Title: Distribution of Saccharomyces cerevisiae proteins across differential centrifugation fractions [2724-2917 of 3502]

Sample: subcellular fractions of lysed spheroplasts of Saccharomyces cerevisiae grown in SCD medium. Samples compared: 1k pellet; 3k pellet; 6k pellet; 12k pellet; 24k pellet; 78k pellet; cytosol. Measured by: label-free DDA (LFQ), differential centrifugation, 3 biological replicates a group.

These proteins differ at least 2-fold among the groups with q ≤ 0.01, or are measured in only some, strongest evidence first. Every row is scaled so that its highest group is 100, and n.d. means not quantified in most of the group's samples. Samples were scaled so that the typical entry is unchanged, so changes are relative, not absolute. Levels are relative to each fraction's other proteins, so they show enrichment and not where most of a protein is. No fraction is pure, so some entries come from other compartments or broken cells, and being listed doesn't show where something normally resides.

gene_name,name,1k pellet,3k pellet,6k pellet,12k pellet,24k pellet,78k pellet,cytosol
CAT5,"5-demethoxyubiquinone hydroxylase, mitochondrial",75,100,20,n.d.,n.d.,n.d.,n.d.
COX9,"Cytochrome c oxidase subunit 9, mitochondrial",88,100,32,n.d.,n.d.,n.d.,n.d.
MRX6,MIOREX complex component 6,64,100,21,n.d.,n.d.,57,n.d.
ARL1,ADP-ribosylation factor-like protein 1,20,16,29,30,26,14,100
RPS0A,Small ribosomal subunit protein uS2A,41,34,25,32,61,100,55
AIM46,"Altered inheritance of mitochondria protein 46, mitochondrial",89,100,38,n.d.,n.d.,n.d.,n.d.
ABD1,mRNA cap guanine-N(7) methyltransferase,32,37,30,39,51,100,65
ADH4,Alcohol dehydrogenase 4,86,100,19,n.d.,n.d.,n.d.,n.d.
SEC27,Coatomer subunit beta',59,50,43,52,69,60,100
RLF2,Chromatin assembly factor 1 subunit A,66,68,75,87,100,93,38
MRPL32,Large ribosomal subunit protein bL32m,74,100,26,n.d.,n.d.,n.d.,n.d.
MRPL27,Large ribosomal subunit protein mL41,83,100,24,n.d.,n.d.,n.d.,n.d.
FUN14,Protein FUN14,64,100,25,n.d.,n.d.,n.d.,n.d.
ICP55,Intermediate cleaving peptidase 55,77,100,26,n.d.,n.d.,n.d.,n.d.
MDL2,"ATP-dependent permease MDL2, mitochondrial",79,100,28,n.d.,n.d.,n.d.,n.d.
MRPL8,Large ribosomal subunit protein bL17m,75,100,29,n.d.,n.d.,n.d.,n.d.
YOR022C,"Probable phospholipase YOR022C, mitochondrial",82,100,16,n.d.,n.d.,n.d.,n.d.
OCA4,Protein OCA4,33,33,53,63,70,62,100
SSN3,Meiotic mRNA stability protein kinase SSN3,43,31,21,40,56,100,33
PDP3,NuA3 HAT complex component PDP3,37,47,59,61,79,100,24
GCN3,Translation initiation factor eIF2B subunit alpha,53,42,36,43,50,82,100
HEM13,Oxygen-dependent coproporphyrinogen-III oxidase,21,32,40,44,34,62,100
HSP12,12 kDa heat shock protein,21,33,20,25,26,31,100
ACH1,Acetyl-CoA hydrolase,75,100,27,n.d.,n.d.,n.d.,n.d.
PTP1,Tyrosine-protein phosphatase 1,49,54,48,55,61,100,31
SDH7,"Succinate dehydrogenase assembly factor 3, mitochondrial",72,100,24,n.d.,29,n.d.,n.d.
MRPS12,Small ribosomal subunit protein uS12m,76,100,24,n.d.,n.d.,n.d.,n.d.
RIM2,Mitochondrial pyrimidine nucleotide transporter RIM2,81,100,25,n.d.,n.d.,n.d.,n.d.
YCR023C,Major facilitator superfamily domain-containing protein YCR023C,40,56,100,42,12,n.d.,n.d.
HXT7/HXT6,High-affinity hexose transporter HXT7,87,95,100,80,27,n.d.,n.d.
SEC2,Rab guanine nucleotide exchange factor SEC2,29,39,48,37,23,n.d.,100
GEA1,ARF guanine-nucleotide exchange factor 1,29,37,n.d.,n.d.,10,n.d.,100
REP1,Partitioning protein REP1,48,46,68,83,95,100,34
AFG1,Protein AFG1,79,100,29,n.d.,n.d.,n.d.,n.d.
COQ11,MIOREX complex component 2,81,100,24,n.d.,n.d.,n.d.,n.d.
HRT3,F-box protein HRT3,n.d.,n.d.,n.d.,20,32,100,27
MPM1,Mitochondrial peculiar membrane protein 1,100,100,26,n.d.,n.d.,n.d.,n.d.
RPS31,Ubiquitin-ribosomal protein eS31 fusion protein,60,54,50,56,61,39,100
MEF2,"Ribosome-releasing factor 2, mitochondrial",72,100,17,n.d.,n.d.,n.d.,n.d.
SEM1,26S proteasome complex subunit SEM1,69,65,62,48,45,37,100
GSY2,Glycogen [starch] synthase isoform 2,n.d.,n.d.,13,12,n.d.,n.d.,100
MRPL44,Large ribosomal subunit protein mL53,93,100,23,n.d.,n.d.,n.d.,n.d.
YIH1,Protein IMPACT homolog,n.d.,25,n.d.,21,n.d.,n.d.,100
GCD7,Translation initiation factor eIF2B subunit beta,59,50,44,51,58,96,100
RTT102,Regulator of Ty1 transposition protein 102,100,96,81,69,80,56,22
FMP32,"Protein FMP32, mitochondrial",100,100,24,n.d.,n.d.,n.d.,96
SNF12,Transcription regulatory protein SNF12,82,61,62,67,100,59,15
YOR385W,Uncharacterized protein YOR385W,85,74,100,73,48,19,n.d.
IOC3,ISWI one complex protein 3,85,100,85,72,76,37,n.d.
ENV7,Serine/threonine-protein kinase ENV7,29,32,100,82,61,n.d.,n.d.
SPT23,Protein SPT23,68,71,46,11,13,100,50
ABZ2,Aminodeoxychorismate lyase,n.d.,57,n.d.,14,n.d.,n.d.,100
SNA3,Protein SNA3,40,35,89,85,100,21,n.d.
YDL157C,"Uncharacterized protein YDL157C, mitochondrial",96,100,24,n.d.,n.d.,n.d.,n.d.
URA7,CTP synthase 1,33,37,56,72,81,76,100
DPB3,DNA polymerase epsilon subunit C,31,49,76,94,100,77,n.d.
TFB1,General transcription and DNA repair factor IIH subunit TFB1,43,40,66,66,89,100,28
LIP2,"Octanoyltransferase, mitochondrial",83,100,17,n.d.,n.d.,n.d.,n.d.
TBF1,Protein TBF1,84,100,91,82,69,61,24
AIM23,"Altered inheritance of mitochondria protein 23, mitochondrial",76,100,24,n.d.,n.d.,n.d.,n.d.
NSR1,Nuclear localization sequence-binding protein,59,44,56,74,100,88,50
MIX23,Mitochondrial intermembrane space cysteine motif-containing protein MIX23,89,100,19,n.d.,n.d.,n.d.,n.d.
MRPL16,Large ribosomal subunit protein uL16m,80,100,27,n.d.,n.d.,n.d.,n.d.
ROY1,Non-SCF-type F-box protein ROY1,100,73,98,65,27,n.d.,98
SDH5,"Succinate dehydrogenase assembly factor 2, mitochondrial",89,100,23,n.d.,n.d.,n.d.,n.d.
YBL059W,Uncharacterized protein YBL059W,84,100,23,n.d.,n.d.,n.d.,n.d.
VHT1,Vitamin H transporter,84,88,100,76,26,n.d.,n.d.
SYO1,Synchronized import protein 1,47,42,38,37,42,44,100
YMC2,"Carrier protein YMC2, mitochondrial",89,100,35,n.d.,n.d.,n.d.,n.d.
MRPL23,Large ribosomal subunit protein uL13m,84,100,28,n.d.,n.d.,n.d.,n.d.
SRM1,Guanine nucleotide exchange factor SRM1,75,94,63,54,71,100,33
MDV1,Mitochondrial division protein 1,87,100,28,n.d.,n.d.,n.d.,n.d.
RNA15,mRNA 3'-end-processing protein RNA15,62,67,100,80,68,68,32
YPR011C,Uncharacterized mitochondrial carrier YPR011C,75,100,26,n.d.,n.d.,n.d.,n.d.
LSC1,"Succinate--CoA ligase [ADP-forming] subunit alpha, mitochondrial",81,100,32,n.d.,n.d.,n.d.,n.d.
SYP1,Suppressor of yeast profilin deletion,38,37,52,64,69,100,43
DIB1,Spliceosomal protein DIB1,38,n.d.,28,30,58,100,53
YKL023W,Uncharacterized protein YKL023W,36,33,18,34,57,100,37
GCV3,"Glycine cleavage system H protein, mitochondrial",87,100,28,n.d.,n.d.,n.d.,n.d.
KCC4,Probable serine/threonine-protein kinase KCC4,100,50,45,32,21,36,26
KIN3,Serine/threonine-protein kinase KIN3,23,38,62,76,81,100,n.d.
MOB1,DBF2 kinase activator protein MOB1,68,74,100,93,93,77,39
FSH3,Family of serine hydrolases 3,30,27,18,22,23,29,100
BRL1,Nucleus export protein BRL1,55,85,100,40,n.d.,n.d.,n.d.
YER010C,4-hydroxy-4-methyl-2-oxoglutarate aldolase,n.d.,n.d.,n.d.,20,23,n.d.,100
LSB5,LAS seventeen-binding protein 5,25,25,22,31,23,n.d.,100
SCO2,"Protein SCO2, mitochondrial",77,100,29,n.d.,n.d.,n.d.,n.d.
MRP13,Small ribosomal subunit protein mS27,79,100,38,n.d.,n.d.,n.d.,63
YGR122W,Uncharacterized protein YGR122W,28,31,50,54,67,100,24
ALR1,Magnesium transporter ALR1,100,98,87,84,43,n.d.,n.d.
PRP22,Pre-mRNA-splicing factor ATP-dependent RNA helicase PRP22,33,39,100,86,74,20,n.d.
SRP72,Signal recognition particle subunit SRP72,60,60,62,46,43,51,100
UPC2,Sterol uptake control protein 2,38,56,24,33,34,28,100
PDR15,ATP-dependent permease PDR15,66,77,100,68,25,n.d.,74
AIR1,Protein AIR1,73,28,20,30,61,100,70
AEP1,"ATPase expression protein 1, mitochondrial",80,100,19,n.d.,n.d.,n.d.,n.d.
XKS1,Xylulose kinase,n.d.,n.d.,n.d.,18,26,n.d.,100
GTS1,Protein GTS1,49,37,34,42,44,100,52
YBR238C,"RNA-binding protein RMD9-like, mitochondrial",64,56,60,43,57,100,24
AI2,Putative COX1/OXI3 intron 2 protein,65,100,17,n.d.,n.d.,n.d.,n.d.
HER2,"Glutamyl-tRNA(Gln) amidotransferase subunit A, mitochondrial",69,100,24,n.d.,n.d.,n.d.,n.d.
MRS1,Mitochondrial RNA-splicing protein MRS1,76,100,26,n.d.,n.d.,n.d.,n.d.
BUL1,Ubiquitin ligase-binding protein BUL1,24,26,40,46,54,100,28
BAP3,Valine amino-acid permease,39,43,66,100,89,31,n.d.
RPB5,"DNA-directed RNA polymerases I, II, and III subunit RPABC1",53,43,74,87,100,99,51
RPB4,DNA-directed RNA polymerase II subunit RPB4,100,61,52,43,38,42,92
UBP8,Ubiquitin carboxyl-terminal hydrolase 8,69,57,77,91,100,93,26
HTD2,"Hydroxyacyl-thioester dehydratase type 2, mitochondrial",68,100,17,n.d.,n.d.,n.d.,n.d.
MMT1,Mitochondrial metal transporter 1,82,100,22,n.d.,n.d.,n.d.,n.d.
SNU23,23 kDa U4/U6.U5 small nuclear ribonucleoprotein component,n.d.,n.d.,32,46,74,100,94
MYO4,Myosin-4,64,49,50,67,83,100,38
ISU2,"Iron sulfur cluster assembly protein 2, mitochondrial",83,100,26,n.d.,n.d.,n.d.,n.d.
DCD1,Deoxycytidylate deaminase,32,59,76,89,100,75,n.d.
DAD1,DASH complex subunit DAD1,52,n.d.,23,28,29,100,44
PEP3,Vacuolar membrane protein PEP3,56,70,100,84,66,47,17
AIM7,Protein AIM7,14,8,23,16,16,n.d.,100
TY1B-H,Transposon Ty1-H Gag-Pol polyprotein,69,66,61,88,100,63,22
GDT1,Divalent cation/proton antiporter GDT1,40,40,56,95,100,44,n.d.
UBR1,E3 ubiquitin-protein ligase UBR1,41,39,43,34,32,31,100
BDF1,Bromodomain-containing factor 1,56,70,81,83,100,97,29
VPS29,Vacuolar protein sorting-associated protein 29,52,58,77,96,100,97,39
ULP1,Ubiquitin-like-specific protease 1,50,61,100,23,n.d.,n.d.,n.d.
TAP42,Type 2A phosphatase-associated protein 42,35,29,30,36,34,100,78
COX1,Cytochrome c oxidase subunit 1,84,100,33,n.d.,n.d.,n.d.,n.d.
MRL1,Mannose 6-phosphate receptor-like protein 1,21,23,33,93,100,27,n.d.
MNT3,"Alpha-1,3-mannosyltransferase MNT3",39,30,48,100,90,30,n.d.
YPL150W,Putative serine/threonine-protein kinase YPL150W,23,44,71,100,57,18,n.d.
MRPL7,Large ribosomal subunit protein uL5m,79,100,34,n.d.,n.d.,n.d.,n.d.
RDI1,Rho GDP-dissociation inhibitor,59,72,100,98,63,35,55
ARP2,Actin-related protein 2,68,59,47,55,69,100,78
MSE1,"Glutamate--tRNA ligase, mitochondrial",79,100,21,31,37,n.d.,n.d.
TPO4,Polyamine transporter 4,57,75,100,75,11,n.d.,n.d.
NUS1,Dehydrodolichyl diphosphate synthase complex subunit NUS1,99,100,90,56,35,n.d.,n.d.
SLM2,"Phosphatidylinositol 4,5-bisphosphate-binding protein SLM2",30,41,89,100,54,n.d.,n.d.
PEX19,Peroxisomal membrane protein import receptor PEX19,56,53,40,40,23,n.d.,100
RPC82,DNA-directed RNA polymerase III subunit RPC3,58,46,58,86,100,100,45
IRC25,Proteasome chaperone 3,25,n.d.,15,n.d.,n.d.,n.d.,100
GPP2,Glycerol-1-phosphate phosphohydrolase 2,53,38,28,26,17,n.d.,100
YME2,Mitochondrial escape protein 2,80,100,29,n.d.,n.d.,n.d.,n.d.
PPH3,Serine/threonine-protein phosphatase 4 catalytic subunit,23,24,n.d.,n.d.,17,n.d.,100
MTC3,"Maintenance of telomere capping protein 3, mitochondrial",83,100,28,n.d.,n.d.,n.d.,n.d.
MIC26,MICOS subunit MIC26,89,100,31,n.d.,n.d.,n.d.,n.d.
BCH1,Protein BCH1,59,52,47,47,39,29,100
RET3,Coatomer subunit zeta,62,51,42,55,72,65,100
YLR173W,Putative uncharacterized protein YLR173W,30,45,100,19,n.d.,n.d.,n.d.
FIP1,Pre-mRNA polyadenylation factor FIP1,62,63,73,75,70,100,35
THP1,Nuclear mRNA export protein THP1,41,50,100,23,n.d.,n.d.,n.d.
MTC5,Maintenance of telomere capping protein 5,31,21,65,67,100,89,n.d.
UBX4,UBX domain-containing protein 4,37,31,49,62,66,100,89
ECM3,Protein ECM3,69,92,100,70,17,n.d.,n.d.
MRP7,Large ribosomal subunit protein bL27m,81,100,29,n.d.,n.d.,n.d.,n.d.
CBP1,Cytochrome B pre-mRNA-processing protein 1,47,100,23,35,47,88,67
CDC9,DNA ligase 1,85,100,46,31,36,58,37
YER137C,Uncharacterized protein YEL137C,n.d.,49,45,45,55,100,26
YGR021W,Probable transcriptional regulatory protein HAH1,66,100,22,n.d.,n.d.,n.d.,n.d.
PDC2,Protein PDC2,26,17,38,33,70,100,31
GYL1,Probable GTPase-activating protein GYL1,59,38,50,73,17,n.d.,100
PTK2,Serine/threonine-protein kinase PTK2/STK2,33,32,44,46,49,100,29
STF1,"F(1)-ATPase inhibitor STF1, mitochondrial",81,100,25,n.d.,n.d.,n.d.,n.d.
SIR2,NAD-dependent histone deacetylase SIR2,100,81,76,70,64,60,30
RRS1,Regulator of ribosome biosynthesis,43,36,54,51,63,100,35
SHY1,Cytochrome oxidase assembly protein SHY1,78,100,31,n.d.,n.d.,n.d.,n.d.
SKI7,Superkiller protein 7,23,41,20,45,66,59,100
FMP25,"Protein FMP25, mitochondrial",100,94,30,n.d.,20,n.d.,n.d.
MIC27,MICOS complex subunit MIC27,85,100,27,n.d.,n.d.,n.d.,n.d.
MRS3,Mitochondrial RNA-splicing protein MRS3,84,100,31,n.d.,n.d.,n.d.,n.d.
NST1,Stress response protein NST1,67,62,35,33,45,100,40
NCS2,Cytoplasmic tRNA 2-thiolation protein 2,48,62,46,46,45,30,100
SSB2,Ribosome-associated molecular chaperone SSB2,46,34,38,46,59,100,88
RPC34,DNA-directed RNA polymerase III subunit RPC6,52,43,61,78,100,96,48
CDC55,Protein phosphatase PP2A regulatory subunit B,48,45,50,54,57,100,94
GCR2,Glycolytic genes transcriptional activator GCR2,100,52,43,30,27,62,39
STB1,Protein STB1,89,87,39,33,55,100,36
IZH2,ADIPOR-like receptor IZH2,67,91,100,65,26,n.d.,n.d.
AIM25,Altered inheritance rate of mitochondria protein 25,87,100,31,n.d.,n.d.,n.d.,n.d.
MED2,Mediator of RNA polymerase II transcription subunit 2,69,49,47,58,100,93,21
MDN1,Midasin,73,60,47,48,57,100,75
VPS28,Vacuolar protein sorting-associated protein 28,n.d.,45,59,48,26,n.d.,100
PRP19,Pre-mRNA-processing factor 19,39,28,43,59,76,100,38
NAB3,Nuclear polyadenylated RNA-binding protein 3,80,71,76,79,100,85,44
TSL1,Trehalose synthase complex regulatory subunit TSL1,47,45,42,50,52,100,57
BMT2,25S rRNA (adenine(2142)-N(1))-methyltransferase,30,28,54,54,65,100,n.d.
IRC19,Increased recombination centers protein 19,75,100,22,n.d.,n.d.,n.d.,n.d.
BCD1,Box C/D snoRNA protein 1,n.d.,n.d.,26,38,44,100,61
RRT2,Diphthine methyltransferase,21,n.d.,31,13,n.d.,n.d.,100
PUN1,Protein PUN1,41,42,71,100,59,n.d.,n.d.
RPO26,"DNA-directed RNA polymerases I, II, and III subunit RPABC2",49,41,58,78,97,100,52
BUD3,Bud site selection protein 3,51,41,47,51,45,100,46
UGO1,Mitochondrial fusion and transport protein UGO1,72,100,27,n.d.,n.d.,n.d.,n.d.
TMN3,Transmembrane 9 superfamily member 3,27,23,69,100,94,39,n.d.
HMI1,"ATP-dependent DNA helicase HMI1, mitochondrial",69,100,17,n.d.,n.d.,n.d.,n.d.
CMK2,Calcium/calmodulin-dependent protein kinase II,16,16,16,32,35,34,100
PPS1,Dual specificity protein phosphatase PPS1,100,64,19,30,48,71,76
RPB10,"DNA-directed RNA polymerases I, II, and III subunit RPABC5",45,34,65,71,100,86,46